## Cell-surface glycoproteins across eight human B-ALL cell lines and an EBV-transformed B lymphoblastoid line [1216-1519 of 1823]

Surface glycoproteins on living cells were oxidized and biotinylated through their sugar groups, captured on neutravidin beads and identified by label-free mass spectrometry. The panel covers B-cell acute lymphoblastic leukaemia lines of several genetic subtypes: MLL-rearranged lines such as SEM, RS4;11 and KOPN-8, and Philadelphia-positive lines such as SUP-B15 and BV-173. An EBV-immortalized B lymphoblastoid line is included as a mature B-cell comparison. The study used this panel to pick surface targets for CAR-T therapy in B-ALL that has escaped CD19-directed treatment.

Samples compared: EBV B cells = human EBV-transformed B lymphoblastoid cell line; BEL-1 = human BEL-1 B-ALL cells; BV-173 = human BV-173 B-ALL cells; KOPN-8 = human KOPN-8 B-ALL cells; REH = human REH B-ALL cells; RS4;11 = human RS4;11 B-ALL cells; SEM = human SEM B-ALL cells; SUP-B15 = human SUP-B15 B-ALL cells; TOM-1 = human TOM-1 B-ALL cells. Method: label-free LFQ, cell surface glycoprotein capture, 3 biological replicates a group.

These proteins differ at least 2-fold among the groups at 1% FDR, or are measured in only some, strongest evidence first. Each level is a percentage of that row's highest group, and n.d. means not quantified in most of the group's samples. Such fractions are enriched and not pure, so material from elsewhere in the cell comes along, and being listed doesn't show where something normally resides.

symbol	name	EBV B cells	BEL-1	BV-173	KOPN-8	REH	RS4;11	SEM	SUP-B15	TOM-1
SLC11A2	Natural resistance-associated macrophage protein 2	30	73	n.d.	25	75	100	n.d.	n.d.	n.d.
CD4	T-cell surface glycoprotein CD4	100	n.d.	n.d.	n.d.	n.d.	n.d.	n.d.	n.d.	16
MFN2	Mitofusin-2	40	100	n.d.	45	21	67	n.d.	36	32
RELT	Tumor necrosis factor receptor superfamily member 19L	19	n.d.	n.d.	n.d.	100	39	44	n.d.	32
RTN4	Reticulon-4	60	30	49	20	56	38	62	100	58
RGMA	Repulsive guidance molecule A	n.d.	n.d.	n.d.	n.d.	100	18	n.d.	n.d.	n.d.
ALG2	Alpha-1,3/1,6-mannosyltransferase ALG2	100	26	n.d.	n.d.	n.d.	28	n.d.	n.d.	n.d.
STRBP	Spermatid perinuclear RNA-binding protein	55	57	25	84	84	100	51	68	n.d.
OAT	Ornithine aminotransferase, mitochondrial	21	30	58	82	39	100	n.d.	n.d.	30
SLC43A2	Large neutral amino acids transporter small subunit 4	86	17	54	100	94	20	46	n.d.	32
DDX51	ATP-dependent RNA helicase DDX51	19	90	60	100	37	69	n.d.	n.d.	n.d.
DNAJC11	DnaJ homolog subfamily C member 11	66	49	92	47	27	83	50	100	59
LONP1	Lon protease homolog, mitochondrial	83	64	100	29	32	72	26	88	32
MRPL9	Large ribosomal subunit protein bL9m	100	37	55	34	n.d.	75	43	26	42
STK4	Serine/threonine-protein kinase 4	100	38	18	21	n.d.	19	19	n.d.	32
RCC2	Protein RCC2	27	38	50	42	100	76	46	41	20
NRAS/HRAS	GTPase NRas	25	74	41	100	38	52	30	44	63
CDK9	Cyclin-dependent kinase 9	18	46	23	100	27	17	20	34	39
ERLIN2	Erlin-2	60	53	100	26	36	56	51	25	71
PSMC5	26S proteasome regulatory subunit 8	63	53	29	100	42	42	27	39	39
IFI16	Gamma-interferon-inducible protein 16	42	71	55	70	28	46	61	87	100
PFKL	ATP-dependent 6-phosphofructokinase, liver type	58	89	77	100	53	36	36	41	91
LNPEP	Leucyl-cystinyl aminopeptidase	28	72	56	43	50	46	100	62	56
MEPCE	7SK snRNA methylphosphate capping enzyme	33	100	54	n.d.	37	40	84	n.d.	n.d.
PFKP	ATP-dependent 6-phosphofructokinase, platelet type	39	63	53	100	42	28	38	30	51
FN3KRP	Ketosamine-3-kinase	17	n.d.	n.d.	n.d.	n.d.	n.d.	n.d.	n.d.	100
ACOX1	Peroxisomal acyl-coenzyme A oxidase 1	21	25	28	18	27	100	23	36	85
RPL10	Large ribosomal subunit protein uL16	100	60	32	47	81	61	72	44	62
PRKAA1	5'-AMP-activated protein kinase catalytic subunit alpha-1	25	n.d.	n.d.	n.d.	21	n.d.	35	100	47
COX15	Heme A synthase COX15	48	n.d.	100	25	25	24	33	46	54
CDK1	Cyclin-dependent kinase 1	37	100	22	82	52	29	39	30	25
VARS1	Valine--tRNA ligase	41	59	27	100	26	28	24	28	23
MRPL19	Large ribosomal subunit protein bL19m	100	50	57	n.d.	55	93	27	n.d.	22
ALDOA	Fructose-bisphosphate aldolase A	40	47	100	33	43	25	82	64	69
NSUN5	28S rRNA (cytosine-C(5))-methyltransferase	39	80	29	100	54	88	41	n.d.	n.d.
RFC1	Replication factor C subunit 1	30	90	58	73	100	60	76	74	72
TK1	Thymidine kinase, cytosolic	29	100	n.d.	92	29	25	n.d.	n.d.	n.d.
BMPR1A	Bone morphogenetic protein receptor type-1A	35	n.d.	n.d.	27	n.d.	n.d.	100	n.d.	n.d.
RPLP2	Large ribosomal subunit protein P2	35	60	78	100	44	30	46	50	43
FYN	Tyrosine-protein kinase Fyn	37	34	n.d.	57	43	19	42	100	20
SURF4	Surfeit locus protein 4	100	29	73	43	56	75	38	55	65
CBX3	Chromobox protein homolog 3	39	58	64	100	82	73	58	61	31
MAP4	Microtubule-associated protein 4	42	50	45	44	n.d.	27	95	100	77
TRIM28	Transcription intermediary factor 1-beta	42	36	36	50	51	100	62	61	55
KDM1A	Lysine-specific histone demethylase 1A	46	43	100	26	82	94	67	56	41
PLCG2	1-phosphatidylinositol 4,5-bisphosphate phosphodiesterase gamma-2	58	61	29	31	61	n.d.	23	100	33
YARS2	Tyrosine--tRNA ligase, mitochondrial	n.d.	50	21	100	n.d.	65	n.d.	n.d.	n.d.
CPSF3	Cleavage and polyadenylation specificity factor subunit 3	100	59	29	36	40	68	30	24	32
CTCF	Transcriptional repressor CTCF	32	31	65	30	55	100	97	36	52
IPO8	Importin-8	29	n.d.	60	100	n.d.	29	n.d.	31	n.d.
UMPS	Uridine 5'-monophosphate synthase	100	75	45	30	42	55	32	21	51
RPL34	Large ribosomal subunit protein eL34	54	100	38	90	50	54	38	44	46
SNX2	Sorting nexin-2	33	90	50	100	32	30	29	51	77
PABPC1/PABPC3	Polyadenylate-binding protein 1	97	66	100	39	63	97	85	57	48
CD55	Complement decay-accelerating factor	63	n.d.	n.d.	n.d.	100	31	n.d.	n.d.	n.d.
HNRNPUL2	Heterogeneous nuclear ribonucleoprotein U-like protein 2	82	57	26	54	64	100	59	35	32
MARCKSL1	MARCKS-related protein	28	39	56	72	70	22	59	100	42
PLP2	Proteolipid protein 2	22	n.d.	n.d.	n.d.	100	28	n.d.	n.d.	n.d.
RPL6	Large ribosomal subunit protein eL6	27	100	58	79	37	42	44	53	30
MRPS2	Small ribosomal subunit protein uS2m	62	25	50	29	38	100	50	n.d.	n.d.
EEF1D	Elongation factor 1-delta	36	45	100	44	86	56	72	90	40
SATB1	DNA-binding protein SATB1	n.d.	43	n.d.	100	32	n.d.	25	n.d.	n.d.
DYNC1LI1	Cytoplasmic dynein 1 light intermediate chain 1	23	53	100	68	n.d.	42	44	65	45
CACYBP	Calcyclin-binding protein	37	30	61	47	37	35	69	100	70
ASCC3	Activating signal cointegrator 1 complex subunit 3	100	30	38	31	24	26	n.d.	21	22
TAPBP	Tapasin	88	31	38	21	40	26	23	100	56
ZNF608	Zinc finger protein 608	n.d.	n.d.	n.d.	n.d.	100	24	n.d.	n.d.	n.d.
SUCLG1	Succinate--CoA ligase [ADP/GDP-forming] subunit alpha, mitochondrial	100	n.d.	28	n.d.	19	53	n.d.	26	27
DHX37	Probable ATP-dependent RNA helicase DHX37	67	60	57	100	31	26	51	31	34
PDIA5	Protein disulfide-isomerase A5	16	n.d.	85	n.d.	n.d.	9	n.d.	8	100
HNRNPH3	Heterogeneous nuclear ribonucleoprotein H3	26	71	100	52	42	43	52	48	43
ARPC2	Actin-related protein 2/3 complex subunit 2	47	29	33	100	46	43	48	38	63
RPSA	Small ribosomal subunit protein uS2	63	71	44	100	31	59	29	49	41
PSMA5	Proteasome subunit alpha type-5	100	28	42	28	36	29	30	52	39
DDX21	Nucleolar RNA helicase 2	56	60	84	69	80	100	70	49	31
MRPL15	Large ribosomal subunit protein uL15m	60	55	56	26	29	100	36	27	25
RAB34	Ras-related protein Rab-34	70	51	78	45	n.d.	69	97	34	100
SLC25A1	Tricarboxylate transport protein, mitochondrial	57	74	96	33	40	100	51	76	45
ARPC3	Actin-related protein 2/3 complex subunit 3	61	59	35	n.d.	38	29	34	78	100
ELP3	Elongator complex protein 3	30	100	24	44	n.d.	35	n.d.	n.d.	52
RPS6	Small ribosomal subunit protein eS6	65	47	37	47	97	72	100	59	88
RPL26	Large ribosomal subunit protein uL24	42	100	53	87	37	41	64	47	54
ARHGEF1	Rho guanine nucleotide exchange factor 1	96	96	87	100	68	33	53	66	32
SCO1	Protein SCO1 homolog, mitochondrial	74	n.d.	100	n.d.	n.d.	51	46	36	21
PYCR1	Pyrroline-5-carboxylate reductase 1, mitochondrial	70	27	100	34	n.d.	44	73	34	21
ARID1A	AT-rich interactive domain-containing protein 1A	57	56	100	62	31	56	65	48	33
ABI1	Abl interactor 1	n.d.	33	33	54	87	24	77	100	66
TFRC	Transferrin receptor protein 1	63	27	34	23	54	23	32	70	100
SCPEP1	Retinoid-inducible serine carboxypeptidase	n.d.	51	58	n.d.	n.d.	n.d.	100	n.d.	25
CLPTM1L	Lipid scramblase CLPTM1L	41	37	100	83	31	38	36	87	94
IKZF1	DNA-binding protein Ikaros	38	75	82	100	54	36	47	28	38
POFUT1	GDP-fucose protein O-fucosyltransferase 1	33	20	49	n.d.	n.d.	n.d.	n.d.	100	52
YWHAE	14-3-3 protein epsilon	31	36	66	54	100	43	71	79	63
CNDP2	Cytosolic non-specific dipeptidase	21	87	21	100	n.d.	20	26	22	29
SCCPDH	Saccharopine dehydrogenase-like oxidoreductase	21	49	25	n.d.	n.d.	100	57	70	92
FLOT2	Flotillin-2	100	89	70	72	36	47	54	64	77
KIF2C	Kinesin-like protein KIF2C	25	46	61	100	37	33	55	39	25
ADD1	Alpha-adducin	n.d.	39	27	100	n.d.	n.d.	55	27	32
DDX56	Probable ATP-dependent RNA helicase DDX56	73	53	40	75	100	67	48	40	32
MCM2	DNA replication licensing factor MCM2	37	100	29	84	68	35	46	24	31
ITFG1	T-cell immunomodulatory protein	29	43	42	42	56	44	76	65	100
HSP90AA1	Heat shock protein HSP 90-alpha	26	71	100	35	41	50	61	72	47
MAP2K1	Dual specificity mitogen-activated protein kinase kinase 1	21	64	27	100	23	16	17	n.d.	n.d.
RBM14	RNA-binding protein 14	87	66	44	57	39	100	37	63	34
URB1	Nucleolar pre-ribosomal-associated protein 1	33	41	25	100	61	66	n.d.	n.d.	n.d.
AURKB	Aurora kinase B	27	50	38	100	48	48	69	44	39
RPS23	Small ribosomal subunit protein uS12	47	100	32	59	49	47	58	72	73
NCBP1	Nuclear cap-binding protein subunit 1	43	61	30	41	56	100	24	31	n.d.
SRPRB	Signal recognition particle receptor subunit beta	78	67	100	42	49	65	37	48	79
ARPC4	Actin-related protein 2/3 complex subunit 4	89	83	32	100	42	46	46	48	71
STAT5A	Signal transducer and activator of transcription 5A	66	62	30	74	33	20	n.d.	26	100
NOP56	Nucleolar protein 56	71	67	63	55	66	100	56	44	37
POP1	Ribonucleases P/MRP protein subunit POP1	46	24	52	20	36	100	48	36	41
RFC5	Replication factor C subunit 5	47	62	32	100	48	62	33	33	35
SLC1A3	Excitatory amino acid transporter 1	20	n.d.	29	n.d.	47	38	100	14	44
ZMYM3	Zinc finger MYM-type protein 3	36	44	30	30	100	80	55	54	56
OXA1L	Mitochondrial inner membrane protein OXA1L	68	93	100	78	37	50	32	n.d.	55
RPL14	Large ribosomal subunit protein eL14	54	100	52	52	45	58	25	42	45
FAR1	Fatty acyl-CoA reductase 1	37	31	n.d.	100	79	35	n.d.	n.d.	n.d.
CD151	CD151 antigen	45	44	27	52	100	57	89	38	46
CLPX	ATP-dependent clpX-like chaperone, mitochondrial	73	100	34	78	42	62	21	32	35
LRP1	Prolow-density lipoprotein receptor-related protein 1	n.d.	n.d.	n.d.	n.d.	100	27	n.d.	n.d.	n.d.
MRPL16	Large ribosomal subunit protein uL16m	67	95	49	100	37	65	52	42	89
H3C15	Histone H3.2	35	40	36	29	67	100	68	80	89
TPI1	Triosephosphate isomerase	32	36	55	35	58	36	100	39	52
FAF2	FAS-associated factor 2	100	50	64	52	45	95	35	60	70
PPP6C	Serine/threonine-protein phosphatase 6 catalytic subunit	100	66	28	63	64	50	35	35	n.d.
SMC1A	Structural maintenance of chromosomes protein 1A	39	50	82	79	52	45	100	76	70
VAV1	Proto-oncogene vav	51	96	38	90	100	63	42	33	83
FAM120A	Constitutive coactivator of PPAR-gamma-like protein 1	85	97	47	89	38	46	100	47	60
ERGIC3	Endoplasmic reticulum-Golgi intermediate compartment protein 3	54	28	100	21	25	25	75	99	44
POGZ	Pogo transposable element with ZNF domain	50	67	54	53	63	100	24	59	52
SUN1	SUN domain-containing protein 1	100	30	78	74	43	85	62	67	32
LEMD3	Inner nuclear membrane protein Man1	25	n.d.	n.d.	n.d.	n.d.	100	n.d.	n.d.	n.d.
SLC4A11	Solute carrier family 4 member 11	n.d.	n.d.	100	n.d.	26	25	n.d.	n.d.	35
GPX7	Glutathione peroxidase 7	n.d.	31	18	18	20	100	n.d.	52	n.d.
TST	Thiosulfate sulfurtransferase	26	53	n.d.	100	n.d.	29	n.d.	n.d.	n.d.
MAP2K2	Dual specificity mitogen-activated protein kinase kinase 2	53	57	36	100	33	28	33	28	56
ABCF2	ATP-binding cassette sub-family F member 2	73	51	53	100	30	26	45	26	33
SEPTIN7	Septin-7	53	58	45	100	95	50	35	75	76
IDH3G	Isocitrate dehydrogenase [NAD] subunit gamma, mitochondrial	100	45	n.d.	n.d.	n.d.	29	n.d.	n.d.	n.d.
RHOT2	Mitochondrial Rho GTPase 2	60	100	79	39	41	70	48	36	64
PFN1	Profilin-1	34	44	68	32	42	25	56	38	100
YARS1	Tyrosine--tRNA ligase, cytoplasmic	48	88	77	100	30	72	52	72	28
RPN2	Dolichyl-diphosphooligosaccharide--protein glycosyltransferase subunit 2	57	87	100	89	46	61	45	82	96
HDHD5	Haloacid dehalogenase-like hydrolase domain-containing 5	38	90	100	27	52	100	31	41	45
PCBP1	Poly(rC)-binding protein 1	66	41	40	59	59	100	44	42	36
SYMPK	Symplekin	45	37	56	100	60	45	45	79	21
RHOT1	Mitochondrial Rho GTPase 1	33	62	31	36	53	100	n.d.	37	n.d.
USP9X	Ubiquitin carboxyl-terminal hydrolase 9X	94	79	63	96	47	72	61	33	100
HADHA	Trifunctional enzyme subunit alpha, mitochondrial	96	45	43	29	45	100	44	46	50
PRORP	Mitochondrial ribonuclease P catalytic subunit	100	40	47	80	39	54	29	n.d.	41
MARK2	Serine/threonine-protein kinase MARK2	27	51	49	100	59	31	77	81	43
ZMYM4	Zinc finger MYM-type protein 4	22	21	29	42	41	100	n.d.	n.d.	n.d.
UPF1	Regulator of nonsense transcripts 1	58	98	40	100	58	63	43	40	42
ACTR1A	Alpha-centractin	100	22	31	73	30	30	31	29	28
PPP6R1	Serine/threonine-protein phosphatase 6 regulatory subunit 1	52	67	74	79	88	29	100	50	59
TUBB	Tubulin beta chain	91	100	46	77	91	54	63	33	79
AIFM1	Apoptosis-inducing factor 1, mitochondrial	100	72	71	27	n.d.	64	59	46	56
FZD1	Frizzled-1	n.d.	44	21	n.d.	100	69	33	n.d.	n.d.
TUBA1B	Tubulin alpha-1B chain	87	88	54	85	100	48	77	32	72
TMEM33	Transmembrane protein 33	100	54	58	52	63	94	36	58	42
U2SURP	U2 snRNP-associated SURP motif-containing protein	97	39	74	28	63	100	45	47	24
RAB5B	Ras-related protein Rab-5B	34	45	100	n.d.	n.d.	36	93	100	64
HP1BP3	Heterochromatin protein 1-binding protein 3	40	81	52	70	100	41	78	88	91
IGHD	Immunoglobulin heavy constant delta	100	n.d.	n.d.	27	n.d.	24	n.d.	n.d.	n.d.
PIK3R4	Phosphoinositide 3-kinase regulatory subunit 4	100	44	31	37	44	28	24	n.d.	41
GMPS	GMP synthase [glutamine-hydrolyzing]	41	98	60	62	100	99	65	36	78
ATAD3B	ATPase family AAA domain-containing protein 3B	100	81	91	47	65	78	55	32	n.d.
TUBGCP2	Gamma-tubulin complex component 2	36	90	29	100	47	33	33	26	56
ITM2B	Integral membrane protein 2B	n.d.	n.d.	34	n.d.	43	42	28	44	100
GRB2	Growth factor receptor-bound protein 2	50	83	34	33	62	24	82	86	100
EIF4G1	Eukaryotic translation initiation factor 4 gamma 1	59	48	100	54	38	30	78	87	53
AGPS	Alkyldihydroxyacetonephosphate synthase, peroxisomal	24	58	63	100	71	44	31	46	n.d.
MICOS13	MICOS complex subunit MIC13	100	n.d.	61	n.d.	29	48	66	44	55
ALDH18A1	Delta-1-pyrroline-5-carboxylate synthase	100	92	86	45	30	80	28	39	38
ELOC	Elongin-C	34	51	41	61	100	55	55	40	61
DDX19A	ATP-dependent RNA helicase DDX19A	44	63	51	100	26	31	30	30	47
CRNKL1	Crooked neck-like protein 1	45	55	43	100	45	51	48	29	n.d.
CSNK1G3	Casein kinase I isoform gamma-3	n.d.	n.d.	27	n.d.	n.d.	30	56	100	26
CD244	Natural killer cell receptor 2B4	n.d.	n.d.	n.d.	n.d.	n.d.	n.d.	46	100	29
ARID2	AT-rich interactive domain-containing protein 2	31	92	65	71	54	95	100	72	91
TRMT1L	tRNA (guanine(27)-N(2))-dimethyltransferase	53	40	60	100	43	34	37	65	56
SUPT16H	FACT complex subunit SPT16	29	68	42	73	100	46	47	46	34
GNS	N-acetylglucosamine-6-sulfatase	n.d.	29	87	40	27	34	28	28	100
SV2A	Synaptic vesicle glycoprotein 2A	n.d.	n.d.	n.d.	n.d.	59	43	n.d.	64	100
PCMTD2	Protein-L-isoaspartate O-methyltransferase domain-containing protein 2	n.d.	n.d.	n.d.	69	100	42	27	n.d.	46
SF3A3	Splicing factor 3A subunit 3	73	71	100	61	85	64	32	70	45
GNB2	Guanine nucleotide-binding protein G(I)/G(S)/G(T) subunit beta-2	51	27	34	44	100	62	59	72	56
YWHAB	14-3-3 protein beta/alpha	35	42	74	43	100	43	77	62	53
NCAPH	Condensin complex subunit 2	46	70	34	100	73	35	82	50	35
LARP1	La-related protein 1	34	72	100	45	62	44	69	61	n.d.
UXS1	UDP-glucuronic acid decarboxylase 1	n.d.	22	82	25	n.d.	n.d.	36	70	100
SMPD4	Sphingomyelin phosphodiesterase 4	65	67	61	59	50	100	31	34	53
WAPL	Wings apart-like protein homolog	43	66	100	91	40	48	83	29	51
ZNF326	DBIRD complex subunit ZNF326	41	92	52	65	61	100	85	42	57
LCP1	Plastin-2	79	50	48	54	70	33	44	63	100
ZNF638	Zinc finger protein 638	23	80	44	87	39	50	100	n.d.	n.d.
ERLEC1	Endoplasmic reticulum lectin 1	67	32	88	25	n.d.	n.d.	45	100	53
MBOAT7	Membrane-bound acylglycerophosphatidylinositol O-acyltransferase MBOAT7	100	73	53	n.d.	53	63	55	30	90
TAGLN2	Transgelin-2	87	75	58	60	n.d.	47	100	32	77
FLII	Protein flightless-1 homolog	54	86	47	100	48	36	32	60	52
NUP205	Nuclear pore complex protein Nup205	66	85	49	72	74	100	62	37	55
RSL1D1	Ribosomal L1 domain-containing protein 1	41	59	100	25	49	96	64	66	31
DHRS7	Dehydrogenase/reductase SDR family member 7	82	59	62	n.d.	n.d.	47	56	24	100
IPO9	Importin-9	56	49	43	100	n.d.	38	23	38	27
DSC2	Desmocollin-2	43	n.d.	n.d.	n.d.	100	n.d.	n.d.	n.d.	n.d.
FEN1	Flap endonuclease 1	38	100	47	51	65	66	34	36	30
CD79A	B-cell antigen receptor complex-associated protein alpha chain	85	29	n.d.	51	67	100	n.d.	n.d.	n.d.
DHX15	ATP-dependent RNA helicase DHX15	73	44	46	45	63	100	41	55	38
MPDU1	Mannose-P-dolichol utilization defect 1 protein	n.d.	35	n.d.	61	100	71	n.d.	n.d.	n.d.
FASN	Fatty acid synthase	49	35	36	36	51	100	41	63	48
MRPS24	Small ribosomal subunit protein uS3m	75	32	63	33	35	100	57	n.d.	n.d.
PRPF8	Pre-mRNA-processing-splicing factor 8	74	59	56	56	78	100	49	48	39
FAM234B	Protein FAM234B	n.d.	n.d.	73	n.d.	28	26	50	100	72
MAP1B	Microtubule-associated protein 1B	100	n.d.	n.d.	n.d.	n.d.	26	n.d.	n.d.	n.d.
RPL5	Large ribosomal subunit protein uL18	88	65	71	65	51	100	47	36	45
SEC16A	Protein transport protein Sec16A	32	45	42	100	38	53	44	47	63
PDS5A	Sister chromatid cohesion protein PDS5 homolog A	40	76	76	100	69	69	60	59	54
SMARCC1	SWI/SNF complex subunit SMARCC1	74	62	75	35	63	95	100	68	31
MRPS18A	Large ribosomal subunit protein mL66	100	29	94	n.d.	47	75	n.d.	n.d.	n.d.
HSPH1	Heat shock protein 105 kDa	45	100	97	63	50	73	85	65	27
TCL1A	T-cell leukemia/lymphoma protein 1A	n.d.	n.d.	33	86	n.d.	100	n.d.	45	36
PGAM5	Serine/threonine-protein phosphatase PGAM5, mitochondrial	54	70	47	100	88	94	61	53	33
POLR2A	DNA-directed RNA polymerase II subunit RPB1	50	93	69	100	40	46	62	44	46
MT-CO3	Cytochrome c oxidase subunit 3	54	36	100	97	51	54	n.d.	n.d.	42
AP3D1	AP-3 complex subunit delta-1	94	59	28	100	53	39	55	56	65
ITPR2	Inositol 1,4,5-trisphosphate-gated calcium channel ITPR2	100	n.d.	n.d.	n.d.	n.d.	26	n.d.	n.d.	n.d.
PRKCD	Protein kinase C delta type	100	36	n.d.	n.d.	n.d.	28	n.d.	n.d.	n.d.
LUC7L3	Luc7-like protein 3	50	37	91	33	77	67	71	100	31
RPS19	Small ribosomal subunit protein eS19	70	34	92	n.d.	54	37	100	74	78
MRPS30	Large ribosomal subunit protein mL65	53	90	100	45	58	46	49	38	40
RPS20	Small ribosomal subunit protein uS10	96	67	48	100	61	62	56	35	54
RUFY1	RUN and FYVE domain-containing protein 1	43	81	99	n.d.	n.d.	35	57	66	100
EFR3A	Protein EFR3 homolog A	38	31	43	58	94	40	36	100	55
VPREB1	Immunoglobulin iota chain	n.d.	23	39	45	n.d.	100	n.d.	79	77
PM20D2	Xaa-Arg dipeptidase	n.d.	100	n.d.	33	n.d.	n.d.	n.d.	n.d.	n.d.
MCM5	DNA replication licensing factor MCM5	63	100	48	88	72	37	82	39	51
PSME1	Proteasome activator complex subunit 1	44	48	49	42	100	38	76	38	65
EIF2B4	Translation initiation factor eIF2B subunit delta	95	100	90	80	61	81	79	28	73
SDF4	45 kDa calcium-binding protein	100	41	82	94	62	40	93	99	98
RAB35	Ras-related protein Rab-35	54	89	53	100	32	52	60	79	47
MRPL23	Large ribosomal subunit protein uL23m	100	62	45	n.d.	31	70	34	39	31
CAPZA1	F-actin-capping protein subunit alpha-1	69	61	100	87	98	33	85	68	92
PRKACB	cAMP-dependent protein kinase catalytic subunit beta	n.d.	29	n.d.	46	n.d.	n.d.	n.d.	100	52
SLC25A11	Mitochondrial 2-oxoglutarate/malate carrier protein	100	79	62	63	47	76	62	49	43
MRPL3	Large ribosomal subunit protein uL3m	100	29	66	26	34	82	46	41	42
CD248	Endosialin	n.d.	n.d.	n.d.	n.d.	49	29	100	n.d.	22
ATP6V1H	V-type proton ATPase subunit H	60	100	60	65	31	41	57	49	92
TFB1M	Dimethyladenosine transferase 1, mitochondrial	44	83	30	100	38	76	38	n.d.	n.d.
USP7	Ubiquitin carboxyl-terminal hydrolase 7	65	33	64	38	53	100	46	53	40
PAG1	Phosphoprotein associated with glycosphingolipid-enriched microdomains 1	n.d.	23	36	20	31	n.d.	n.d.	33	100
RRP12	RRP12-like protein	100	65	94	76	69	74	49	41	41
KCNQ5	Potassium voltage-gated channel subfamily KQT member 5	n.d.	66	n.d.	33	n.d.	34	100	63	34
CARM1	Histone-arginine methyltransferase CARM1	100	34	67	42	30	45	40	79	39
TAOK2	Serine/threonine-protein kinase TAO2	n.d.	n.d.	26	n.d.	n.d.	24	64	100	40
NOP53	Ribosome biogenesis protein NOP53	41	65	24	48	79	100	36	30	n.d.
COPB1	Coatomer subunit beta	100	65	36	80	64	51	44	45	52
GPM6A	Neuronal membrane glycoprotein M6-a	92	n.d.	n.d.	100	n.d.	18	n.d.	n.d.	n.d.
ATP5PB	ATP synthase peripheral stalk subunit b, mitochondrial	91	35	100	53	55	97	87	86	67
EIF3E	Eukaryotic translation initiation factor 3 subunit E	55	88	42	100	40	43	28	36	49
MSH6	DNA mismatch repair protein Msh6	44	75	41	100	91	n.d.	72	27	56
LBR	Delta(14)-sterol reductase LBR	45	99	76	97	63	85	56	100	80
USO1	General vesicular transport factor p115	100	73	87	35	47	56	67	69	53
VIRMA	Protein virilizer homolog	59	92	60	74	54	100	50	48	39
LMNB1	Lamin-B1	31	59	51	39	30	100	68	86	35
GSPT1	Eukaryotic peptide chain release factor GTP-binding subunit ERF3A	29	36	71	n.d.	46	56	54	100	65
SEPTIN9	Septin-9	39	60	38	100	37	32	35	43	58
PCID2	PCI domain-containing protein 2	96	99	71	100	66	85	31	55	85
CCT8	T-complex protein 1 subunit theta	45	40	100	51	68	64	61	96	57
SEMA4C	Semaphorin-4C	40	n.d.	50	n.d.	94	100	52	26	n.d.
GATAD2B	Transcriptional repressor p66-beta	54	37	65	58	69	48	100	86	72
HNRNPL	Heterogeneous nuclear ribonucleoprotein L	36	40	61	33	88	100	47	51	35
CCT7	T-complex protein 1 subunit eta	56	42	100	68	71	52	63	89	63
TMEM167A	Protein kish-A	49	n.d.	100	n.d.	33	32	29	n.d.	n.d.
MYCBP2	E3 ubiquitin-protein ligase MYCBP2	71	56	45	57	82	51	46	33	100
RBM8A	RNA-binding protein 8A	n.d.	n.d.	100	n.d.	n.d.	n.d.	53	68	35
ACLY	ATP-citrate synthase	60	35	84	36	70	94	76	100	64
NDUFB5	NADH dehydrogenase [ubiquinone] 1 beta subcomplex subunit 5, mitochondrial	100	31	73	33	35	83	53	86	76
IGF2BP1	Insulin-like growth factor 2 mRNA-binding protein 1	36	n.d.	n.d.	n.d.	100	n.d.	n.d.	n.d.	n.d.
PRIM1	DNA primase small subunit	n.d.	85	n.d.	100	n.d.	n.d.	40	n.d.	n.d.
EFTUD2	116 kDa U5 small nuclear ribonucleoprotein component	70	43	55	40	64	100	46	46	36
XRCC6	X-ray repair cross-complementing protein 6	55	47	100	49	96	76	62	81	45
PRPSAP2	Phosphoribosyl pyrophosphate synthase-associated protein 2	100	63	n.d.	37	28	55	n.d.	n.d.	n.d.
UQCR10	Cytochrome b-c1 complex subunit 9	100	n.d.	n.d.	34	n.d.	69	n.d.	32	n.d.
MEF2C	Myocyte-specific enhancer factor 2C	33	57	n.d.	100	n.d.	38	64	n.d.	n.d.
MRPS14	Small ribosomal subunit protein uS14m	100	36	48	n.d.	n.d.	93	43	n.d.	43
PPP1R16B	Protein phosphatase 1 regulatory inhibitor subunit 16B	58	100	n.d.	31	n.d.	n.d.	n.d.	n.d.	n.d.
ZNF629	Zinc finger protein 629	n.d.	n.d.	n.d.	n.d.	29	100	49	51	85
MFSD6	Major facilitator superfamily domain-containing protein 6	31	n.d.	n.d.	n.d.	n.d.	34	36	53	100
INTS2	Integrator complex subunit 2	83	56	32	47	55	100	n.d.	n.d.	n.d.
RPL23	Large ribosomal subunit protein uL14	100	50	41	84	82	71	62	44	66
MRE11	Double-strand break repair protein MRE11	55	100	77	68	n.d.	29	46	38	n.d.
GPX1	Glutathione peroxidase 1	49	51	95	36	45	35	100	42	94
MRPL27	Large ribosomal subunit protein bL27m	80	48	100	59	41	87	40	34	44
ILF3	Interleukin enhancer-binding factor 3	75	67	55	44	87	100	48	51	38
ABCE1	ATP-binding cassette sub-family E member 1	51	94	100	92	42	53	58	54	54
POLR1C	DNA-directed RNA polymerases I and III subunit RPAC1	88	31	100	54	44	71	50	65	59
ACSS1	Acetyl-coenzyme A synthetase 2-like, mitochondrial	40	28	59	n.d.	37	30	34	38	100
ARF5	ADP-ribosylation factor 5	82	100	61	82	72	63	55	32	54
SKIC3	Superkiller complex protein 3	77	69	68	46	100	34	72	47	63
ATP6AP1	V-type proton ATPase subunit S1	50	100	42	n.d.	41	40	31	56	54
CSE1L	Exportin-2	71	63	53	100	71	62	41	35	43
CNPY3	Protein canopy homolog 3	26	12	73	n.d.	n.d.	n.d.	42	100	35